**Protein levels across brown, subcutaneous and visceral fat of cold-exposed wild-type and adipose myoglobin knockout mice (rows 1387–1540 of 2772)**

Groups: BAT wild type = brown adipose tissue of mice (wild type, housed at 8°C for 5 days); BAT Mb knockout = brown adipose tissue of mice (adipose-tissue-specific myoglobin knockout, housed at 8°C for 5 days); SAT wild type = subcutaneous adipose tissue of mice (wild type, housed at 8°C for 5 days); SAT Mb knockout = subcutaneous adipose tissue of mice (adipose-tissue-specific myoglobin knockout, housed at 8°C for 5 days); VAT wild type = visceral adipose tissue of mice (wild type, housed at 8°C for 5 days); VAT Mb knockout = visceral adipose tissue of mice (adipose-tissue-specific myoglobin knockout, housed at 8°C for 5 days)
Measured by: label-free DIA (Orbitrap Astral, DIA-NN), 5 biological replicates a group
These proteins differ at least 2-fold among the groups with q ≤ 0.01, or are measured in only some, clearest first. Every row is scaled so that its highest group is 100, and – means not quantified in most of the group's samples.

| Gene | Accession | Description | BAT wild type | BAT Mb knockout | SAT wild type | SAT Mb knockout | VAT wild type | VAT Mb knockout |
| --- | --- | --- | --- | --- | --- | --- | --- | --- |
| Nudt12 | Q9DCN1 | NAD-capped RNA hydrolase NUDT12 | 89 | 100 | 53 | 49 | 33 | 35 |
| Pla2g15 | Q8VEB4 | Lysosomal phospholipase A and acyltransferase | 41 | 33 | 75 | 75 | 90 | 100 |
| Ezr | P26040 | Ezrin | 26 | 26 | 32 | 31 | 100 | 99 |
| Man1a1 | P45700 | Mannosyl-oligosaccharide 1,2-alpha-mannosidase IA | 45 | 43 | 91 | 100 | 96 | 82 |
| Caprin1 | Q60865 | Caprin-1 | 100 | 88 | 42 | 47 | 53 | 51 |
| Tppp3 | Q9CRB6 | Tubulin polymerization-promoting protein family member 3 | 44 | 30 | 75 | 76 | 100 | 97 |
| S100a6 | P14069 | Protein S100-A6 | 32 | 28 | 86 | 89 | 100 | 77 |
| Rps24 | P62849 | Small ribosomal subunit protein eS24 | 92 | 100 | 37 | 34 | 29 | 42 |
| Fgf1 | P61148 | Fibroblast growth factor 1 | 25 | 21 | 37 | 32 | 91 | 100 |
| Appl1 | Q8K3H0 | DCC-interacting protein 13-alpha | 43 | 42 | 100 | 86 | 82 | 83 |
| Ifi205a | Q8CGE8 | Interferon-activable protein 205-A | 29 | 27 | 55 | 75 | 100 | 86 |
| Elovl1 | Q9JLJ5 | Very long chain fatty acid elongase 1 | 31 | 34 | 72 | 75 | 80 | 100 |
| Pqbp1 | Q91VJ5 | Polyglutamine-binding protein 1 | 100 | 78 | 22 | 19 | 57 | 28 |
| Rpl7a | P12970 | Large ribosomal subunit protein eL8 | 92 | 100 | 36 | 41 | 31 | 54 |
| S100a10 | P08207 | Protein S100-A10 | 30 | 33 | 92 | 91 | 100 | 94 |
| Sh3glb2 | Q8R3V5 | Endophilin-B2 | 38 | 36 | 100 | 96 | 82 | 84 |
| Rras | P10833 | Ras-related protein R-Ras | 38 | 35 | 80 | 72 | 100 | 94 |
| Col18a1 | P39061 | Collagen alpha-1(XVIII) chain | 41 | 37 | 93 | 83 | 91 | 100 |
| Myct1 | Q8R411 | Myc target protein 1 | 100 | 89 | 55 | 50 | 37 | 49 |
| Syp | Q62277 | Synaptophysin | 31 | 27 | 100 | 69 | 68 | 72 |
| Nt5m | Q8VCE6 | 5'(3')-deoxyribonucleotidase, mitochondrial | 100 | 74 | 45 | 33 | 28 | 26 |
| Csnk1e | Q9JMK2 | Casein kinase I isoform epsilon | 70 | 100 | 24 | 22 | 33 | 19 |
| Dusp23 | Q6NT99 | Dual specificity protein phosphatase 23 | 99 | 100 | 42 | 40 | 40 | 36 |
| Wdr11 | Q8K1X1 | WD repeat-containing protein 11 | 49 | 50 | 100 | 100 | 92 | 99 |
| Cndp2 | Q9D1A2 | Cytosolic non-specific dipeptidase | 34 | 37 | 68 | 79 | 95 | 100 |
| Abhd10 | Q6PE15 | Palmitoyl-protein thioesterase ABHD10, mitochondrial | 100 | 93 | 52 | 40 | 37 | 40 |
| Tmem135 | Q9CYV5 | Transmembrane protein 135 | 91 | 100 | 31 | 33 | 35 | 41 |
| Srsf10 | Q9R0U0 | Serine/arginine-rich splicing factor 10 | 90 | 100 | 29 | 30 | 33 | 23 |
| Eef1akmt1 | Q9CY45 | EEF1A lysine methyltransferase 1 | 90 | 100 | 28 | 35 | 38 | 37 |
| Cyba | Q61462 | Cytochrome b-245 light chain | 22 | 19 | 36 | 37 | 60 | 100 |
| Apbb1ip | Q8R5A3 | Amyloid beta A4 precursor protein-binding family B member 1-interacting protein | 20 | 20 | 27 | 40 | 100 | 90 |
| Pik3ca | P42337 | Phosphatidylinositol 4,5-bisphosphate 3-kinase catalytic subunit alpha isoform | 40 | 44 | 94 | 85 | 97 | 100 |
| Ddx24 | Q9ESV0 | ATP-dependent RNA helicase DDX24 | 96 | 100 | 33 | 33 | 44 | 35 |
| Col6a1 | Q04857 | Collagen alpha-1(VI) chain | 29 | 20 | 75 | 79 | 100 | 86 |
| Lpl | P11152 | Lipoprotein lipase | 100 | 96 | 48 | 56 | 35 | 42 |
| Ccdc50 | Q810U5 | Coiled-coil domain-containing protein 50 | 68 | 100 | 18 | 18 | 51 | 38 |
| Dpp7 | Q9ET22 | Dipeptidyl peptidase 2 | 100 | 92 | 38 | 42 | 55 | 56 |
| Erlin1 | Q91X78 | Erlin-1 | 36 | 39 | 91 | 79 | 92 | 100 |
| Smpd2 | O70572 | Sphingomyelin phosphodiesterase 2 | 41 | 42 | 100 | 87 | 85 | 89 |
| Ophn1 | Q99J31 | Oligophrenin-1 | 44 | 43 | 95 | 94 | 100 | 97 |
| Vezt | Q3ZK22 | Vezatin | 36 | 40 | 95 | 100 | 99 | 86 |
| Nans | Q99J77 | N-acetylneuraminate-9-phosphate synthase | 41 | 40 | 73 | 87 | 99 | 100 |
| Rpusd4 | Q9CWX4 | Pseudouridylate synthase RPUSD4, mitochondrial | 73 | 100 | 32 | 30 | 23 | 33 |
| Eef2kmt | Q3UZW7 | Protein-lysine N-methyltransferase EEF2KMT | 90 | 100 | 35 | 36 | 35 | 36 |
| Sgcd | P82347 | Delta-sarcoglycan | 43 | 35 | 100 | 76 | 84 | 75 |
| Sh3d19 | Q91X43 | SH3 domain-containing protein 19 | 34 | 32 | 72 | 79 | 100 | 93 |
| Naa80 | Q9R123 | N-alpha-acetyltransferase 80 | 35 | 43 | 100 | 91 | 77 | 78 |
| Ptpn9 | O35239 | Tyrosine-protein phosphatase non-receptor type 9 | 46 | 46 | 100 | 93 | 84 | 91 |
| Sppl2a | Q9JJF9 | Signal peptide peptidase-like 2A | 100 | 94 | 29 | 37 | 37 | 39 |
| Col6a2 | Q02788 | Collagen alpha-2(VI) chain | 32 | 22 | 78 | 86 | 100 | 87 |
| Mcu | Q3UMR5 | Calcium uniporter protein, mitochondrial | 97 | 100 | 41 | 44 | 42 | 43 |
| Nagpa | Q8BJ48 | N-acetylglucosamine-1-phosphodiester alpha-N-acetylglucosaminidase | 100 | 92 | 34 | 46 | 48 | 39 |
| Il16 | O54824 | Pro-interleukin-16 | 38 | 37 | 100 | 84 | 94 | 72 |
| Csf1r | P09581 | Macrophage colony-stimulating factor 1 receptor | 30 | 33 | 74 | 67 | 100 | 89 |
| Cltb | Q6IRU5 | Clathrin light chain B | 33 | 30 | 68 | 61 | 75 | 100 |
| Dnajc19 | Q9CQV7 | Mitochondrial import inner membrane translocase subunit TIM14 | 100 | 84 | 43 | 49 | 37 | 42 |
| Gnb1 | P62874 | Guanine nucleotide-binding protein G(I)/G(S)/G(T) subunit beta-1 | 41 | 42 | 95 | 80 | 97 | 100 |
| Tor1b | Q9ER41 | Torsin-1B | 41 | 38 | 94 | 97 | 100 | 91 |
| Nptn | P97300 | Neuroplastin | 39 | 35 | 100 | 94 | 77 | 67 |
| Col14a1 | Q80X19 | Collagen alpha-1(XIV) chain | 16 | 20 | 96 | 100 | 47 | 67 |
| Dnaja4 | Q9JMC3 | DnaJ homolog subfamily A member 4 | 100 | 88 | 34 | 39 | 40 | 36 |
| Cln5 | Q3UMW8 | Bis(monoacylglycero)phosphate synthase CLN5 | 100 | 90 | 33 | 41 | 47 | 44 |
| Pten | O08586 | Phosphatidylinositol 3,4,5-trisphosphate 3-phosphatase and dual-specificity protein phosphatase PTEN | 36 | 37 | 100 | 91 | 86 | 79 |
| Cers5 | Q9D6K9 | Ceramide synthase 5 | 39 | 34 | 99 | 97 | 76 | 100 |
| Cacybp | Q9CXW3 | Calcyclin-binding protein | 95 | 100 | 35 | 42 | 50 | 43 |
| Map3k5 | O35099 | Mitogen-activated protein kinase kinase kinase 5 | 40 | 39 | 100 | 93 | 64 | 78 |
| Synj2bp | Q9D6K5 | Synaptojanin-2-binding protein | 90 | 100 | 34 | 38 | 45 | 31 |
| Fam234a | Q8C0Z1 | Protein FAM234A | 100 | 85 | 40 | 45 | 41 | 48 |
| Gmfg | Q9ERL7 | Glia maturation factor gamma | 29 | 36 | 79 | 81 | 100 | 96 |
| Zfand2b | Q91X58 | AN1-type zinc finger protein 2B | 98 | 100 | 38 | 37 | 45 | 41 |
| Znf830 | Q8R1N0 | Zinc finger protein 830 | 100 | 85 | 32 | 38 | 40 | 35 |
| Rtn4rl2 | Q7M6Z0 | Reticulon-4 receptor-like 2 | 24 | 25 | 47 | 44 | 100 | 92 |
| Snx2 | Q9CWK8 | Sorting nexin-2 | 51 | 48 | 100 | 94 | 86 | 85 |
| Ca13 | Q9D6N1 | Carbonic anhydrase 13 | 100 | 91 | 49 | 48 | 43 | 40 |
| Rpl36a | P83882 | Large ribosomal subunit protein eL42 | 80 | 100 | 29 | 27 | 28 | 35 |
| Iqgap1 | Q9JKF1 | Ras GTPase-activating-like protein IQGAP1 | 35 | 37 | 62 | 66 | 100 | 90 |
| Ptprc | P06800 | Receptor-type tyrosine-protein phosphatase C | 25 | 24 | 42 | 51 | 100 | 77 |
| Rps14 | P62264 | Small ribosomal subunit protein uS11 | 97 | 100 | 44 | 35 | 56 | 48 |
| Pacsin2 | Q9WVE8 | Protein kinase C and casein kinase substrate in neurons protein 2 | 100 | 100 | 35 | 32 | 43 | 42 |
| Rbms2 | Q8VC70 | RNA-binding motif, single-stranded-interacting protein 2 | 40 | 39 | 100 | 88 | 66 | 73 |
| Hmga1 | P17095 | High mobility group protein HMG-I/HMG-Y | 87 | 100 | 28 | 28 | 78 | 68 |
| S100a13 | P97352 | Protein S100-A13 | 93 | 100 | 26 | 26 | 42 | 38 |
| Ak1 | Q9R0Y5 | Adenylate kinase isoenzyme 1 | 100 | 86 | 22 | 25 | 29 | 22 |
| Gtpbp6 | Q3U6U5 | Putative GTP-binding protein 6 | 100 | 82 | 39 | 41 | 29 | 29 |
| Ptger3 | P30557 | Prostaglandin E2 receptor EP3 subtype | 29 | 20 | 79 | 100 | 64 | 66 |
| Rpl26 | P61255 | Large ribosomal subunit protein uL24 | 100 | 99 | 34 | 45 | 41 | 39 |
| Fv1 | P70213 | Friend virus susceptibility protein 1 | 97 | 100 | 37 | 35 | 33 | 22 |
| Ppp1r21 | Q3TDD9 | Protein phosphatase 1 regulatory subunit 21 | 50 | 46 | 92 | 99 | 100 | 95 |
| Selp | Q01102 | P-selectin | 45 | 36 | 100 | 82 | 79 | 87 |
| Stk3 | Q9JI10 | Serine/threonine-protein kinase 3 | 42 | 40 | 74 | 74 | 87 | 100 |
| Lyst | P97412 | Lysosomal-trafficking regulator | 45 | 48 | 100 | 98 | 88 | 98 |
| Gnai2 | P08752 | Guanine nucleotide-binding protein G(i) subunit alpha-2 | 45 | 45 | 96 | 79 | 100 | 88 |
| Tulp3 | O88413 | Tubby-related protein 3 | 35 | 38 | 100 | 93 | 76 | 87 |
| Arhgap25 | Q8BYW1 | Rho GTPase-activating protein 25 | 14 | 16 | 18 | 23 | 100 | 94 |
| Renbp | P82343 | N-acylglucosamine 2-epimerase | 28 | 25 | 49 | 62 | 100 | 90 |
| Epb41 | P48193 | Protein 4.1 | 92 | 100 | 34 | 33 | 37 | 27 |
| Baiap2 | Q8BKX1 | BAR/IMD domain-containing adapter protein 2 | 33 | 33 | 47 | 51 | 100 | 100 |
| Rpl23a | P62751 | Large ribosomal subunit protein uL23 | 100 | 86 | 39 | 38 | 40 | 48 |
| Mms19 | Q9D071 | MMS19 nucleotide excision repair protein homolog | 43 | 43 | 91 | 87 | 96 | 100 |
| Ube2z | Q3UE37 | Ubiquitin-conjugating enzyme E2 Z | 36 | 39 | 92 | 87 | 78 | 100 |
| Agfg2 | Q80WC7 | Arf-GAP domain and FG repeat-containing protein 2 | 42 | 44 | 93 | 94 | 86 | 100 |
| Cyth4 | Q80YW0 | Cytohesin-4 | 22 | 21 | 35 | 36 | 100 | 84 |
| Enah | Q03173 | Protein enabled homolog | 94 | 100 | 38 | 41 | 35 | 38 |
| Ncam1 | P13595 | Neural cell adhesion molecule 1 | 100 | 83 | 56 | 52 | 18 | 18 |
| Nat9 | Q3UG98 | Alpha/beta-tubulin-N-acetyltransferase 9 | 43 | 38 | 97 | 74 | 100 | 84 |
| Zfyve21 | Q8VCM3 | Zinc finger FYVE domain-containing protein 21 | 38 | 44 | 84 | 84 | 74 | 100 |
| Cd151 | O35566 | CD151 antigen | 39 | 35 | 89 | 72 | 88 | 100 |
| Natd1 | Q9DBW3 | Protein NATD1 | 40 | 30 | 75 | 82 | 86 | 100 |
| Ptgs1 | P22437 | Prostaglandin G/H synthase 1 | 39 | 38 | 100 | 88 | 88 | 90 |
| Rdx | P26043 | Radixin | 100 | 99 | 40 | 37 | 50 | 43 |
| Vav1 | P27870 | Proto-oncogene vav | 22 | 19 | 35 | 41 | 92 | 100 |
| Esyt2 | Q3TZZ7 | Extended synaptotagmin-2 | 48 | 45 | 98 | 93 | 100 | 88 |
| Rab28 | Q99KL7 | Ras-related protein Rab-28 | 37 | 34 | 100 | 87 | 73 | 73 |
| Cybb | Q61093 | NADPH oxidase 2 | 23 | 23 | 45 | 58 | 84 | 100 |
| Rnase4 | Q9JJH1 | Ribonuclease 4 | 41 | 36 | 100 | 98 | 76 | 79 |
| Rrs1 | Q9CYH6 | Ribosome biogenesis regulatory protein homolog | 94 | 100 | 29 | 36 | 44 | 51 |
| Ttc7b | E9Q6P5 | Tetratricopeptide repeat protein 7B | 45 | 45 | 100 | 89 | 86 | 94 |
| Tmem167a | Q9CR64 | Protein kish-A | 41 | 38 | 90 | 82 | 87 | 100 |
| Arfgef2 | A2A5R2 | Brefeldin A-inhibited guanine nucleotide-exchange protein 2 | 100 | 99 | 39 | 46 | 40 | 46 |
| Mrc2 | Q64449 | C-type mannose receptor 2 | 24 | 24 | 46 | 93 | 68 | 100 |
| Nat2 | P50295 | Arylamine N-acetyltransferase 2 | 41 | 50 | 97 | 94 | 100 | 85 |
| Ror1 | Q9Z139 | Inactive tyrosine-protein kinase transmembrane receptor ROR1 | 25 | 36 | 45 | 53 | 99 | 100 |
| Ric8a | Q3TIR3 | Chaperone Ric-8A | 49 | 45 | 100 | 93 | 99 | 96 |
| Cpne8 | Q9DC53 | Copine-8 | 39 | 41 | 100 | 90 | 76 | 83 |
| Col5a1 | O88207 | Collagen alpha-1(V) chain | 36 | 38 | 74 | 80 | 81 | 100 |
| Creld1 | Q91XD7 | Protein disulfide isomerase Creld1 | 41 | 37 | 100 | 91 | 81 | 76 |
| Vcpip1 | Q8CDG3 | Deubiquitinating protein VCPIP1 | 46 | 52 | 100 | 98 | 97 | 99 |
| Ppp2r1b | Q7TNP2 | Serine/threonine-protein phosphatase 2A 65 kDa regulatory subunit A beta isoform | 40 | 40 | 100 | 85 | 69 | 80 |
| Scarb2 | O35114 | Lysosome membrane protein 2 | 100 | 84 | 39 | 39 | 39 | 45 |
| Cryl1 | Q99KP3 | Lambda-crystallin homolog | 42 | 39 | 93 | 78 | 100 | 96 |
| Ttc38 | A3KMP2 | Tetratricopeptide repeat protein 38 | 100 | 86 | 43 | 36 | 37 | 34 |
| Arhgap1 | Q5FWK3 | Rho GTPase-activating protein 1 | 45 | 45 | 94 | 100 | 89 | 92 |
| Arhgef40 | Q3UPH7 | Rho guanine nucleotide exchange factor 40 | 42 | 43 | 90 | 100 | 83 | 92 |
| Dok1 | P97465 | Docking protein 1 | 37 | 30 | 69 | 77 | 100 | 86 |
| Micu3 | Q9CTY5 | Calcium uptake protein 3, mitochondrial | 100 | 66 | 39 | 50 | 28 | 28 |
| Ebp | P70245 | 3-beta-hydroxysteroid-Delta(8),Delta(7)-isomerase | 41 | 42 | 96 | 93 | 96 | 100 |
| Itgb4 | A2A863 | Integrin beta-4 | 50 | 22 | 100 | 99 | 33 | 46 |
| Abca9 | Q8K449 | ATP-binding cassette sub-family A member 9 | 44 | 38 | 89 | 100 | 84 | 87 |
| Clptm1 | Q8VBZ3 | Putative lipid scramblase CLPTM1 | 100 | 99 | 54 | 59 | 45 | 54 |
| Ddx39a | Q8VDW0 | ATP-dependent RNA helicase DDX39A | 81 | 100 | 30 | 37 | 39 | 40 |
| Rem1 | O35929 | GTP-binding protein REM 1 | 38 | 36 | 71 | 84 | 81 | 100 |
| Dipk1a | Q9D6I7 | Divergent protein kinase domain 1A | 36 | 35 | 89 | 100 | 63 | 97 |
| Krt19 | P19001 | Keratin, type I cytoskeletal 19 | 16 | 20 | 33 | 9 | 90 | 100 |
| Camkk2 | Q8C078 | Calcium/calmodulin-dependent protein kinase kinase 2 | 34 | 34 | 86 | 100 | 90 | 91 |
| Reep3 | Q99KK1 | Receptor expression-enhancing protein 3 | 100 | 95 | 40 | 39 | 36 | 45 |
| Ppp1r2 | Q9DCL8 | Protein phosphatase inhibitor 2 | 79 | 100 | 19 | 22 | 25 | 18 |
| QNG1 | G3X8U3 | Queuosine 5'-phosphate N-glycosylase/hydrolase | 47 | 45 | 100 | 95 | 95 | 91 |
| Ctsc | P97821 | Dipeptidyl peptidase 1 | 39 | 36 | 82 | 100 | 96 | 92 |
| Exog | Q8C163 | Nuclease EXOG, mitochondrial | 100 | 94 | 41 | 46 | 55 | 53 |
| Gm12250 | Q0GUM3 | Interferon-gamma-inducible GTPase 10 | 30 | 34 | 97 | 100 | 60 | 65 |
| Vat1l | Q80TB8 | Synaptic vesicle membrane protein VAT-1 homolog-like | 22 | 20 | 100 | 86 | 13 | 14 |
| Lrch4 | Q921G6 | Leucine-rich repeat and calponin homology domain-containing protein 4 | 35 | 38 | 89 | 95 | 90 | 100 |
| Tmem182 | B2RVY9 | Transmembrane protein 182 | 33 | 29 | 100 | 73 | 78 | 93 |
| Cav1 | P49817 | Caveolin-1 | 35 | 35 | 84 | 92 | 100 | 96 |